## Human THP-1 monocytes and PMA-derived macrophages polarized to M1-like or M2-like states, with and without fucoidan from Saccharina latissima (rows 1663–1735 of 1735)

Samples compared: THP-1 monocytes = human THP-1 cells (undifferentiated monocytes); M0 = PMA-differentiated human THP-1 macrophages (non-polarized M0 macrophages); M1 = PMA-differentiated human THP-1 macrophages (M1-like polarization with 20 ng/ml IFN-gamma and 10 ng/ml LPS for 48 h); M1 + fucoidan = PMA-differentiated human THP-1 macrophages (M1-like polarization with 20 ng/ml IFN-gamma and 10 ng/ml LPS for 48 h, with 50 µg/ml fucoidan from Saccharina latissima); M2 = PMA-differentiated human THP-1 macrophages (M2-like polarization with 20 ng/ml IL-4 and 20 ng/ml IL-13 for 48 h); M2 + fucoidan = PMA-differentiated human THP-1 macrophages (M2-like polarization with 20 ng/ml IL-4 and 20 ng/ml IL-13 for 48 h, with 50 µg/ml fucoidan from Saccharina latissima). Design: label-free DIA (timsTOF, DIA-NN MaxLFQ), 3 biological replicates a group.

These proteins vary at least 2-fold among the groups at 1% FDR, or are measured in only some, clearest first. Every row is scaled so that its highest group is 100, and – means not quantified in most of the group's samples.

Zinc finger protein 385A (ZNF385A): THP-1 monocytes = 43, M0 = 83, M1 = 100, M1 + fucoidan = 90, M2 = 97, M2 + fucoidan = 79; NADH dehydrogenase [ubiquinone] 1 alpha subcomplex subunit 3 (NDUFA3): THP-1 monocytes = 43, M0 = 100, M1 = 93, M1 + fucoidan = 99, M2 = 84, M2 + fucoidan = 90; Ubiquitin domain-containing protein 1 (UBTD1): THP-1 monocytes = 45, M0 = 81, M1 = 73, M1 + fucoidan = 93, M2 = 87, M2 + fucoidan = 100; UPF0488 protein C8orf33 (C8orf33): THP-1 monocytes = 100, M0 = 51, M1 = 45, M1 + fucoidan = 77, M2 = 77, M2 + fucoidan = 74; Mitochondrial transcription rescue factor 1 (MTRES1): THP-1 monocytes = 46, M0 = 88, M1 = 84, M1 + fucoidan = 100, M2 = 80, M2 + fucoidan = 74; Transmembrane protein 62 (TMEM62): THP-1 monocytes = 45, M0 = 83, M1 = 86, M1 + fucoidan = 100, M2 = 71, M2 + fucoidan = 93; MAP7 domain-containing protein 3 (MAP7D3): THP-1 monocytes = 100, M0 = –, M1 = –, M1 + fucoidan = –, M2 = –, M2 + fucoidan = 47; Integrin alpha-3 (ITGA3): THP-1 monocytes = –, M0 = 97, M1 = 63, M1 + fucoidan = 67, M2 = 100, M2 + fucoidan = 82; tRNA (guanine(10)-N(2))-methyltransferase TRMT11 (TRMT11): THP-1 monocytes = 100, M0 = 57, M1 = 56, M1 + fucoidan = 55, M2 = 67, M2 + fucoidan = 47; Cyclin-T1 (CCNT1): THP-1 monocytes = 100, M0 = 57, M1 = 66, M1 + fucoidan = 45, M2 = 51, M2 + fucoidan = 55; Protein furry homolog (FRY): THP-1 monocytes = 100, M0 = –, M1 = –, M1 + fucoidan = –, M2 = –, M2 + fucoidan = 44; Cyclin-dependent kinase 4 inhibitor C (CDKN2C): THP-1 monocytes = 100, M0 = 51, M1 = 51, M1 + fucoidan = 47, M2 = 55, M2 + fucoidan = 44; Non-structural maintenance of chromosomes element 1 homolog (NSMCE1): THP-1 monocytes = 100, M0 = 44, M1 = –, M1 + fucoidan = –, M2 = 53, M2 + fucoidan = 54; HAUS augmin-like complex subunit 5 (HAUS5): THP-1 monocytes = 100, M0 = 58, M1 = 56, M1 + fucoidan = 50, M2 = 49, M2 + fucoidan = 59; Caspase recruitment domain-containing protein 6 (CARD6): THP-1 monocytes = 49, M0 = 85, M1 = 92, M1 + fucoidan = 100, M2 = 88, M2 + fucoidan = 65; Synaptogyrin-1 (SYNGR1): THP-1 monocytes = 100, M0 = 88, M1 = 59, M1 + fucoidan = 66, M2 = 50, M2 + fucoidan = 58.
Ubiquinol-cytochrome c reductase complex assembly factor 2 (UQCC2): THP-1 monocytes = 48, M0 = 100, M1 = 96, M1 + fucoidan = 76, M2 = 62, M2 + fucoidan = 85; Ribosomal RNA-processing protein 7 homolog A (RRP7A): THP-1 monocytes = 100, M0 = 49, M1 = 62, M1 + fucoidan = 63, M2 = 67, M2 + fucoidan = 74; Solute carrier family 12 member 4 (SLC12A4): THP-1 monocytes = 50, M0 = 99, M1 = 93, M1 + fucoidan = 88, M2 = 90, M2 + fucoidan = 100; NFAT activation molecule 1 (NFAM1): THP-1 monocytes = 49, M0 = 89, M1 = 100, M1 + fucoidan = 95, M2 = 98, M2 + fucoidan = 70; Lipoprotein lipase (LPL): THP-1 monocytes = –, M0 = 59, M1 = 58, M1 + fucoidan = 48, M2 = 100, M2 + fucoidan = 68; Tetratricopeptide repeat protein 38 (TTC38): THP-1 monocytes = 100, M0 = 87, M1 = 59, M1 + fucoidan = 49, M2 = 67, M2 + fucoidan = 69; Diphthine methyl ester synthase (DPH5): THP-1 monocytes = 100, M0 = 54, M1 = 50, M1 + fucoidan = 57, M2 = 52, M2 + fucoidan = 83; IGF-like family receptor 1 (IGFLR1): THP-1 monocytes = –, M0 = 66, M1 = 100, M1 + fucoidan = 65, M2 = 63, M2 + fucoidan = 46; BCL2/adenovirus E1B 19 kDa protein-interacting protein 3-like (BNIP3L): THP-1 monocytes = –, M0 = 83, M1 = 87, M1 + fucoidan = 100, M2 = 51, M2 + fucoidan = 47; REST corepressor 3 (RCOR3): THP-1 monocytes = 100, M0 = 51, M1 = 89, M1 + fucoidan = 57, M2 = 48, M2 + fucoidan = 56; F-box only protein 3 (FBXO3): THP-1 monocytes = 100, M0 = –, M1 = –, M1 + fucoidan = –, M2 = –, M2 + fucoidan = 47; Serine/threonine-protein kinase 3 (STK3): THP-1 monocytes = 82, M0 = 61, M1 = 100, M1 + fucoidan = 68, M2 = 69, M2 + fucoidan = 50; Large ribosomal subunit protein eL33 (RPL35A): THP-1 monocytes = 100, M0 = 48, M1 = 62, M1 + fucoidan = 67, M2 = 73, M2 + fucoidan = 68; E3 ubiquitin-protein ligase RING2 (RNF2): THP-1 monocytes = 100, M0 = 58, M1 = 48, M1 + fucoidan = 55, M2 = 56, M2 + fucoidan = 48; Regulator of nonsense transcripts 3B (UPF3B): THP-1 monocytes = 100, M0 = 64, M1 = 68, M1 + fucoidan = 48, M2 = 64, M2 + fucoidan = 63; Large ribosomal subunit protein uL24 (RPL26): THP-1 monocytes = 100, M0 = 48, M1 = 56, M1 + fucoidan = 55, M2 = 67, M2 + fucoidan = 63.
Mitochondrial import inner membrane translocase subunit Tim17-B (TIMM17B): THP-1 monocytes = –, M0 = 100, M1 = 60, M1 + fucoidan = 73, M2 = 60, M2 + fucoidan = 49; E3 ubiquitin-protein ligase RNF169 (RNF169): THP-1 monocytes = 100, M0 = –, M1 = –, M1 + fucoidan = –, M2 = –, M2 + fucoidan = 40; Mevalonate kinase (MVK): THP-1 monocytes = 100, M0 = 72, M1 = 58, M1 + fucoidan = 52, M2 = 54, M2 + fucoidan = 50; Zinc finger protein 768 (ZNF768): THP-1 monocytes = 100, M0 = 74, M1 = –, M1 + fucoidan = 60, M2 = 49, M2 + fucoidan = 59; Chromodomain Y-like protein (CDYL): THP-1 monocytes = 100, M0 = 58, M1 = 58, M1 + fucoidan = 54, M2 = 50, M2 + fucoidan = 49; Cellular retinoic acid-binding protein 2 (CRABP2): THP-1 monocytes = –, M0 = 100, M1 = 67, M1 + fucoidan = 70, M2 = 96, M2 + fucoidan = 90; Leucine-rich repeat and WD repeat-containing protein 1 (LRWD1): THP-1 monocytes = 100, M0 = 77, M1 = 59, M1 + fucoidan = 74, M2 = 50, M2 + fucoidan = 52; Cyclin-dependent kinase 2-associated protein 1 (CDK2AP1): THP-1 monocytes = 100, M0 = –, M1 = –, M1 + fucoidan = –, M2 = 57, M2 + fucoidan = 57; Plexin domain-containing protein 2 (PLXDC2): THP-1 monocytes = –, M0 = 76, M1 = 66, M1 + fucoidan = 100, M2 = 70, M2 + fucoidan = 78; High mobility group protein HMGI-C (HMGA2): THP-1 monocytes = –, M0 = 100, M1 = 81, M1 + fucoidan = 54, M2 = 77, M2 + fucoidan = 66; N-sulphoglucosamine sulphohydrolase (SGSH): THP-1 monocytes = –, M0 = 100, M1 = 88, M1 + fucoidan = 97, M2 = 70, M2 + fucoidan = 81; ABI gene family member 3 (ABI3): THP-1 monocytes = –, M0 = 73, M1 = 100, M1 + fucoidan = 97, M2 = 72, M2 + fucoidan = 50; Nestin (NES): THP-1 monocytes = –, M0 = 87, M1 = 100, M1 + fucoidan = 88, M2 = 87, M2 + fucoidan = 70; Lysosomal membrane ascorbate-dependent ferrireductase CYB561A3 (CYB561A3): THP-1 monocytes = –, M0 = 82, M1 = 80, M1 + fucoidan = 100, M2 = 66, M2 + fucoidan = 68; Formin-like protein 2 (FMNL2): THP-1 monocytes = –, M0 = 98, M1 = 100, M1 + fucoidan = 94, M2 = 75, M2 + fucoidan = 79; Collagen alpha-1(VII) chain (COL7A1): THP-1 monocytes = –, M0 = 100, M1 = 77, M1 + fucoidan = 78, M2 = 86, M2 + fucoidan = 66.
Matrix metalloproteinase-9 (MMP9): THP-1 monocytes = –, M0 = 100, M1 = 76, M1 + fucoidan = 95, M2 = 82, M2 + fucoidan = 89; Uridine phosphorylase 1 (UPP1): THP-1 monocytes = –, M0 = 100, M1 = 88, M1 + fucoidan = 88, M2 = 86, M2 + fucoidan = 75; SEC14-like protein 2 (SEC14L2): THP-1 monocytes = –, M0 = 91, M1 = 78, M1 + fucoidan = 77, M2 = 100, M2 + fucoidan = 89; Cytochrome b (MT-CYB): THP-1 monocytes = –, M0 = 100, M1 = 75, M1 + fucoidan = 85, M2 = 88, M2 + fucoidan = 62; 1-acyl-sn-glycerol-3-phosphate acyltransferase delta (AGPAT4): THP-1 monocytes = –, M0 = 87, M1 = 75, M1 + fucoidan = 78, M2 = 100, M2 + fucoidan = 98; Osteopontin (SPP1): THP-1 monocytes = –, M0 = 67, M1 = 77, M1 + fucoidan = 87, M2 = 100, M2 + fucoidan = 90; Platelet glycoprotein 4 (CD36): THP-1 monocytes = –, M0 = 83, M1 = 83, M1 + fucoidan = 100, M2 = 87, M2 + fucoidan = 86; Equilibrative nucleoside transporter 3 (SLC29A3): THP-1 monocytes = –, M0 = 99, M1 = 84, M1 + fucoidan = 87, M2 = 100, M2 + fucoidan = 99; Fatty acid-binding protein, adipocyte (FABP4): THP-1 monocytes = –, M0 = –, M1 = –, M1 + fucoidan = –, M2 = 91, M2 + fucoidan = 100; Citron Rho-interacting kinase (CIT): THP-1 monocytes = 100, M0 = –, M1 = –, M1 + fucoidan = 96, M2 = 85, M2 + fucoidan = –; Transcription factor MafB (MAFB): THP-1 monocytes = –, M0 = 98, M1 = 100, M1 + fucoidan = 89, M2 = 84, M2 + fucoidan = 84; Choline transporter-like protein 2 (SLC44A2): THP-1 monocytes = –, M0 = 100, M1 = 99, M1 + fucoidan = 97, M2 = 88, M2 + fucoidan = 90; Protein enabled homolog (ENAH): THP-1 monocytes = –, M0 = 94, M1 = 85, M1 + fucoidan = –, M2 = 100, M2 + fucoidan = 100; Polyunsaturated fatty acid lipoxygenase ALOX15 (ALOX15): THP-1 monocytes = –, M0 = –, M1 = –, M1 + fucoidan = –, M2 = 93, M2 + fucoidan = 100; Dachshund homolog 1 (DACH1): THP-1 monocytes = 100, M0 = –, M1 = –, M1 + fucoidan = –, M2 = –, M2 + fucoidan = –; Azurocidin (AZU1): THP-1 monocytes = 100, M0 = –, M1 = –, M1 + fucoidan = –, M2 = –, M2 + fucoidan = –.
Myeloblastin (PRTN3): THP-1 monocytes = 100, M0 = –, M1 = –, M1 + fucoidan = –, M2 = –, M2 + fucoidan = –; Calcium homeostasis modulator protein 6 (CALHM6): THP-1 monocytes = –, M0 = –, M1 = 100, M1 + fucoidan = –, M2 = –, M2 + fucoidan = –; Protein phosphatase 1 regulatory subunit 27 (PPP1R27): THP-1 monocytes = 100, M0 = –, M1 = –, M1 + fucoidan = –, M2 = –, M2 + fucoidan = –; Neutrophil elastase (ELANE): THP-1 monocytes = 100, M0 = –, M1 = –, M1 + fucoidan = –, M2 = –, M2 + fucoidan = –; Inositol monophosphatase 2 (IMPA2): THP-1 monocytes = 100, M0 = –, M1 = –, M1 + fucoidan = –, M2 = –, M2 + fucoidan = –; Golgin subfamily A member 8Q (GOLGA8Q): THP-1 monocytes = 100, M0 = –, M1 = –, M1 + fucoidan = –, M2 = –, M2 + fucoidan = –; Homeobox protein Hox-A10 (HOXA10): THP-1 monocytes = 100, M0 = –, M1 = –, M1 + fucoidan = –, M2 = –, M2 + fucoidan = –; SH2 domain-containing protein 3C (SH2D3C): THP-1 monocytes = 100, M0 = –, M1 = –, M1 + fucoidan = –, M2 = –, M2 + fucoidan = –; B-cell CLL/lymphoma 7 protein family member A (BCL7A): THP-1 monocytes = 100, M0 = –, M1 = –, M1 + fucoidan = –, M2 = –, M2 + fucoidan = –.